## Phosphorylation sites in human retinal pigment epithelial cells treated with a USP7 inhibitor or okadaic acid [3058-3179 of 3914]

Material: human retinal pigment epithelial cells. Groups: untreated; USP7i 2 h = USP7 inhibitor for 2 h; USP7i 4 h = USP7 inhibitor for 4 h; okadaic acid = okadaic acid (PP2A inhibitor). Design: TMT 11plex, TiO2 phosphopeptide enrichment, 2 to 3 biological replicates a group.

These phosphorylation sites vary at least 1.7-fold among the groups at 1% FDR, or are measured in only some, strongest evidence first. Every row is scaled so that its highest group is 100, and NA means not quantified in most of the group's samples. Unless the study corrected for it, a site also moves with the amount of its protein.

PJA2 S196 [O43164]  untreated = 54, USP7i 2 h = 46, USP7i 4 h = 58, okadaic acid = 100
GTF2B S92 [Q00403]  untreated = 53, USP7i 2 h = 88, USP7i 4 h = 100, okadaic acid = 78
RBM14 S623 [Q96PK6]  untreated = 52, USP7i 2 h = 65, USP7i 4 h = 100, okadaic acid = 76
MAP1S S655 [Q66K74]  untreated = 53, USP7i 2 h = 50, USP7i 4 h = 54, okadaic acid = 100
SNAPIN Y129 [O95295]  untreated = 57, USP7i 2 h = 58, USP7i 4 h = 54, okadaic acid = 100
HSF1 T120 [Q00613]  untreated = 62, USP7i 2 h = 53, USP7i 4 h = 54, okadaic acid = 100
TSC1 S487 [Q92574]  untreated = 55, USP7i 2 h = 62, USP7i 4 h = 60, okadaic acid = 100
PALB2 S660 [Q86YC2]  untreated = 100, USP7i 2 h = 57, USP7i 4 h = 53, okadaic acid = 86
PLEKHG3 S618 [A1L390]  untreated = 100, USP7i 2 h = 86, USP7i 4 h = 59, okadaic acid = 53
PALM2AKAP2 S636 [Q9Y2D5]  untreated = 56, USP7i 2 h = 61, USP7i 4 h = 59, okadaic acid = 100
AMFR S509 [Q9UKV5]  untreated = 50, USP7i 2 h = 58, USP7i 4 h = 64, okadaic acid = 100
ITSN1 S904 [Q15811]  untreated = 100, USP7i 2 h = 59, USP7i 4 h = 51, okadaic acid = 100
MAP2 S1155 [P11137]  untreated = 100, USP7i 2 h = 89, USP7i 4 h = 85, okadaic acid = 54
LIMCH1 S169 [Q9UPQ0]  untreated = 57, USP7i 2 h = 100, USP7i 4 h = 85, okadaic acid = 57
AMPD2 S80 [Q01433]  untreated = 40, USP7i 2 h = 44, USP7i 4 h = 61, okadaic acid = 100
MAPK1 Y187 [P28482]  untreated = 46, USP7i 2 h = 75, USP7i 4 h = 57, okadaic acid = 100
VIM S325 [P08670]  untreated = 80, USP7i 2 h = 57, USP7i 4 h = 54, okadaic acid = 100
MRGBP S194 [Q9NV56]  untreated = 93, USP7i 2 h = 60, USP7i 4 h = 48, okadaic acid = 100
TUBB/TUBB3/TUBB2B/… S75 [P07437]  untreated = 45, USP7i 2 h = 62, USP7i 4 h = 100, okadaic acid = 55
AKAP10 S52 [O43572]  untreated = 55, USP7i 2 h = 74, USP7i 4 h = 100, okadaic acid = 82
MNX1 S79 [P50219]  untreated = 61, USP7i 2 h = 49, USP7i 4 h = 50, okadaic acid = 100
SRRM2 S1581 [Q9UQ35]  untreated = 100, USP7i 2 h = 65, USP7i 4 h = 62, okadaic acid = 53
DHX16 S116 [O60231]  untreated = 55, USP7i 2 h = 67, USP7i 4 h = 82, okadaic acid = 100
SZT2 S1225 [Q5T011]  untreated = 51, USP7i 2 h = 87, USP7i 4 h = 91, okadaic acid = 100
RSF1 Y1281 [Q96T23]  untreated = 100, USP7i 2 h = 61, USP7i 4 h = 51, okadaic acid = 54
MAP7D1 S280 [Q3KQU3]  untreated = 56, USP7i 2 h = 64, USP7i 4 h = 75, okadaic acid = 100
SF3B2 S883 [Q13435]  untreated = 48, USP7i 2 h = 77, USP7i 4 h = 100, okadaic acid = 83
ELF4 S151 [Q99607]  untreated = 100, USP7i 2 h = 73, USP7i 4 h = 88, okadaic acid = 51
SON S283 [P18583]  untreated = 60, USP7i 2 h = 71, USP7i 4 h = 100, okadaic acid = 54
RPLP1 S104 [P05386]  untreated = 100, USP7i 2 h = 63, USP7i 4 h = 42, okadaic acid = 67
EPB41L1 S648 [Q9H4G0]  untreated = 49, USP7i 2 h = 54, USP7i 4 h = 53, okadaic acid = 100
MED1 S1447 [Q15648]  untreated = 88, USP7i 2 h = 94, USP7i 4 h = 100, okadaic acid = 54
RBM6 S1022 [P78332]  untreated = 56, USP7i 2 h = 78, USP7i 4 h = 100, okadaic acid = 78
MKI67 T2426 [P46013]  untreated = 52, USP7i 2 h = 84, USP7i 4 h = 93, okadaic acid = 100
IWS1 S415 and/or S420 [Q96ST2]  untreated = 100, USP7i 2 h = 58, USP7i 4 h = 45, okadaic acid = 73
SF3B1 T223 [O75533]  untreated = 65, USP7i 2 h = 59, USP7i 4 h = 55, okadaic acid = 100
SRSF7 S192 [Q16629]  untreated = 100, USP7i 2 h = 66, USP7i 4 h = 55, okadaic acid = 39
CENPF S244 [P49454]  untreated = 63, USP7i 2 h = 46, USP7i 4 h = 89, okadaic acid = 100
MAP4K4 S631 [O95819]  untreated = 100, USP7i 2 h = 100, USP7i 4 h = 89, okadaic acid = 58
HAUS6 S906 [Q7Z4H7]  untreated = 54, USP7i 2 h = 74, USP7i 4 h = 78, okadaic acid = 100
MAP1B T1949 [P46821]  untreated = 72, USP7i 2 h = 95, USP7i 4 h = 100, okadaic acid = 56
RPLP2 S105 [P05387]  untreated = 100, USP7i 2 h = 63, USP7i 4 h = 42, okadaic acid = 67
CEP170 S1167 [Q5SW79]  untreated = 53, USP7i 2 h = 53, USP7i 4 h = 76, okadaic acid = 100
SLC4A2 S243 [P04920]  untreated = 54, USP7i 2 h = 62, USP7i 4 h = 60, okadaic acid = 100
IRF2BP2 S318 [Q7Z5L9]  untreated = 70, USP7i 2 h = 55, USP7i 4 h = 60, okadaic acid = 100
SPEN S1287 [Q96T58]  untreated = 100, USP7i 2 h = 72, USP7i 4 h = 57, okadaic acid = 77
KTN1 S206 [Q86UP2]  untreated = 47, USP7i 2 h = 60, USP7i 4 h = 60, okadaic acid = 100
RIF1 S2260 [Q5UIP0]  untreated = 44, USP7i 2 h = 92, USP7i 4 h = 100, okadaic acid = 59
STARD13 S133 [Q9Y3M8]  untreated = 100, USP7i 2 h = 58, USP7i 4 h = 54, okadaic acid = 78
RPL24 T83 [P83731]  untreated = 43, USP7i 2 h = 90, USP7i 4 h = 99, okadaic acid = 100
NUMA1 S169 [Q14980]  untreated = 100, USP7i 2 h = 58, USP7i 4 h = 62, okadaic acid = 76
AHNAK S5866 [Q09666]  untreated = 100, USP7i 2 h = 93, USP7i 4 h = 98, okadaic acid = 55
MCM2 S26 [P49736]  untreated = 64, USP7i 2 h = 72, USP7i 4 h = 51, okadaic acid = 100
AFAP1 S342 and/or S343 [Q8N556]  untreated = 100, USP7i 2 h = 65, USP7i 4 h = 71, okadaic acid = 53
ANLN T320 [Q9NQW6]  untreated = 85, USP7i 2 h = 84, USP7i 4 h = 100, okadaic acid = 57
SPRY2 S139 [O43597]  untreated = 100, USP7i 2 h = 48, USP7i 4 h = 76, okadaic acid = 79
MINK1 S599 [Q8N4C8]  untreated = 57, USP7i 2 h = 72, USP7i 4 h = 96, okadaic acid = 100
ARAF S257 [P10398]  untreated = 100, USP7i 2 h = 50, USP7i 4 h = 59, okadaic acid = 62
PHLDB2 S468 [Q86SQ0]  untreated = 55, USP7i 2 h = 51, USP7i 4 h = 68, okadaic acid = 100
EPB41L3 S420 [Q9Y2J2]  untreated = 57, USP7i 2 h = 73, USP7i 4 h = 68, okadaic acid = 100
BYSL S414 [Q13895]  untreated = 48, USP7i 2 h = 53, USP7i 4 h = 100, okadaic acid = 50
TUBB S40 [P07437]  untreated = 51, USP7i 2 h = 66, USP7i 4 h = 100, okadaic acid = 49
NCL S60 [P19338]  untreated = 71, USP7i 2 h = 99, USP7i 4 h = 100, okadaic acid = 49
LMO7 S704 [Q8WWI1]  untreated = 100, USP7i 2 h = 73, USP7i 4 h = 56, okadaic acid = 91
AJUBA S263 [Q96IF1]  untreated = 100, USP7i 2 h = 48, USP7i 4 h = 53, okadaic acid = 98
STX7 S205 [O15400]  untreated = 77, USP7i 2 h = 44, USP7i 4 h = 49, okadaic acid = 100
ZKSCAN8 S193 [Q15776]  untreated = 100, USP7i 2 h = 79, USP7i 4 h = 69, okadaic acid = 56
CCDC43 S188 [Q96MW1]  untreated = 45, USP7i 2 h = 76, USP7i 4 h = 89, okadaic acid = 100
BSDC1 S214 [Q9NW68]  untreated = 52, USP7i 2 h = 60, USP7i 4 h = 57, okadaic acid = 100
SMC5 S25 [Q8IY18]  untreated = 51, USP7i 2 h = 79, USP7i 4 h = 100, okadaic acid = 78
ESYT2 S761 [A0FGR8]  untreated = 56, USP7i 2 h = 54, USP7i 4 h = 54, okadaic acid = 100
TPD52L2 S166 [O43399]  untreated = 85, USP7i 2 h = 93, USP7i 4 h = 100, okadaic acid = 48
CEP170 S122 [Q5SW79]  untreated = 54, USP7i 2 h = 70, USP7i 4 h = 74, okadaic acid = 100
NDE1 S307 [Q9NXR1]  untreated = 57, USP7i 2 h = 72, USP7i 4 h = 81, okadaic acid = 100
RBMX/RBMXL1 S251 [P38159]  untreated = 45, USP7i 2 h = 72, USP7i 4 h = 74, okadaic acid = 100
DOCK7 S2129 [Q96N67]  untreated = 70, USP7i 2 h = 51, USP7i 4 h = 53, okadaic acid = 100
NAV3 S275 [Q8IVL0]  untreated = 82, USP7i 2 h = 100, USP7i 4 h = 100, okadaic acid = 54
HUWE1 T1722 [Q7Z6Z7]  untreated = 54, USP7i 2 h = 60, USP7i 4 h = 59, okadaic acid = 100
AHNAK S201 [Q09666]  untreated = 49, USP7i 2 h = 65, USP7i 4 h = 78, okadaic acid = 100
EPB41L1 S86 [Q9H4G0]  untreated = 87, USP7i 2 h = 93, USP7i 4 h = 100, okadaic acid = 53
MPRIP T1025 [Q6WCQ1]  untreated = 72, USP7i 2 h = 69, USP7i 4 h = 100, okadaic acid = 37
RBM17 S169 [Q96I25]  untreated = 56, USP7i 2 h = 86, USP7i 4 h = 88, okadaic acid = 100
DNMBP S684 [Q6XZF7]  untreated = 51, USP7i 2 h = 63, USP7i 4 h = 51, okadaic acid = 100
NUP98 S612 [P52948]  untreated = 53, USP7i 2 h = 94, USP7i 4 h = 100, okadaic acid = 92
GTF2I S412 [P78347]  untreated = 46, USP7i 2 h = 71, USP7i 4 h = 73, okadaic acid = 100
TP53BP1 S862 [Q12888]  untreated = 100, USP7i 2 h = 62, USP7i 4 h = 45, okadaic acid = 71
ANKRD17 S2401 [O75179]  untreated = 58, USP7i 2 h = 77, USP7i 4 h = 100, okadaic acid = 46
MAP1B Y1410 [P46821]  untreated = 86, USP7i 2 h = 100, USP7i 4 h = 97, okadaic acid = 52
RRBP1 T275 [Q9P2E9]  untreated = 100, USP7i 2 h = 54, USP7i 4 h = 47, okadaic acid = 67
SERF2 S19 [P84101]  untreated = 51, USP7i 2 h = 97, USP7i 4 h = 100, okadaic acid = 73
RUNDC1 S491 [Q96C34]  untreated = 100, USP7i 2 h = 56, USP7i 4 h = 81, okadaic acid = 46
TPX2 S738 [Q9ULW0]  untreated = 50, USP7i 2 h = 96, USP7i 4 h = 100, okadaic acid = 53
USP6NL S460 [Q92738]  untreated = 55, USP7i 2 h = 64, USP7i 4 h = 86, okadaic acid = 100
TSC1 S505 [Q92574]  untreated = 56, USP7i 2 h = 91, USP7i 4 h = 95, okadaic acid = 100
SLK S372 [Q9H2G2]  untreated = 58, USP7i 2 h = 100, USP7i 4 h = 94, okadaic acid = 46
MKI67 T2259 [P46013]  untreated = 53, USP7i 2 h = 67, USP7i 4 h = 73, okadaic acid = 100
PSD3 S770 [Q9NYI0]  untreated = 50, USP7i 2 h = 69, USP7i 4 h = 76, okadaic acid = 100
KSR1 S311 [Q8IVT5]  untreated = 97, USP7i 2 h = 100, USP7i 4 h = 97, okadaic acid = 53
TPD52L2 T23 [O43399]  untreated = 65, USP7i 2 h = 58, USP7i 4 h = 53, okadaic acid = 100
C11orf68 S276 [Q9H3H3]  untreated = 53, USP7i 2 h = 74, USP7i 4 h = 76, okadaic acid = 100
VIM S72 [P08670]  untreated = 49, USP7i 2 h = 62, USP7i 4 h = 72, okadaic acid = 100
SMTN S514 [P53814]  untreated = 51, USP7i 2 h = 81, USP7i 4 h = 100, okadaic acid = 79
HNRNPK T39 [P61978]  untreated = 57, USP7i 2 h = 84, USP7i 4 h = 100, okadaic acid = 55
NCOR1 S172 [O75376]  untreated = 100, USP7i 2 h = 55, USP7i 4 h = 42, okadaic acid = 65
MYLK S911 [Q15746]  untreated = 48, USP7i 2 h = 76, USP7i 4 h = 100, okadaic acid = 61
SIPA1L3 S97 [O60292]  untreated = 65, USP7i 2 h = 48, USP7i 4 h = 53, okadaic acid = 100
PHC2 S701 and/or S704 [Q8IXK0]  untreated = 49, USP7i 2 h = 79, USP7i 4 h = 100, okadaic acid = 79
NUMA1 S1862 [Q14980]  untreated = 59, USP7i 2 h = 80, USP7i 4 h = 100, okadaic acid = 55
SNX14 S485 [Q9Y5W7]  untreated = 50, USP7i 2 h = 65, USP7i 4 h = 70, okadaic acid = 100
BCR S122 [P11274]  untreated = 97, USP7i 2 h = 93, USP7i 4 h = 100, okadaic acid = 57
SPAG9 S251 [O60271]  untreated = 100, USP7i 2 h = 90, USP7i 4 h = 84, okadaic acid = 55
ASAP1 S717 [Q9ULH1]  untreated = 100, USP7i 2 h = 83, USP7i 4 h = 54, okadaic acid = 58
KIAA1671 S1050 [Q9BY89]  untreated = 51, USP7i 2 h = 61, USP7i 4 h = 62, okadaic acid = 100
HNRNPA2B1 S231 [P22626]  untreated = 56, USP7i 2 h = 68, USP7i 4 h = 59, okadaic acid = 100
CFL1 T25 [P23528]  untreated = 61, USP7i 2 h = 74, USP7i 4 h = 100, okadaic acid = 57
CTTN S11 [Q14247]  untreated = 48, USP7i 2 h = 58, USP7i 4 h = 100, okadaic acid = 93
RSL1D1 S443 [O76021]  untreated = 100, USP7i 2 h = 78, USP7i 4 h = 64, okadaic acid = 57
ZMYND8 S425 [Q9ULU4]  untreated = 69, USP7i 2 h = 99, USP7i 4 h = 100, okadaic acid = 54
BAD S124 [Q92934]  untreated = 54, USP7i 2 h = 100, USP7i 4 h = 93, okadaic acid = 66
DDX5 S480 [P17844]  untreated = 51, USP7i 2 h = 77, USP7i 4 h = 100, okadaic acid = 97
NUMA1 S1834 [Q14980]  untreated = 54, USP7i 2 h = 58, USP7i 4 h = 66, okadaic acid = 100
RBM33 S973 [Q96EV2]  untreated = 55, USP7i 2 h = 85, USP7i 4 h = 80, okadaic acid = 100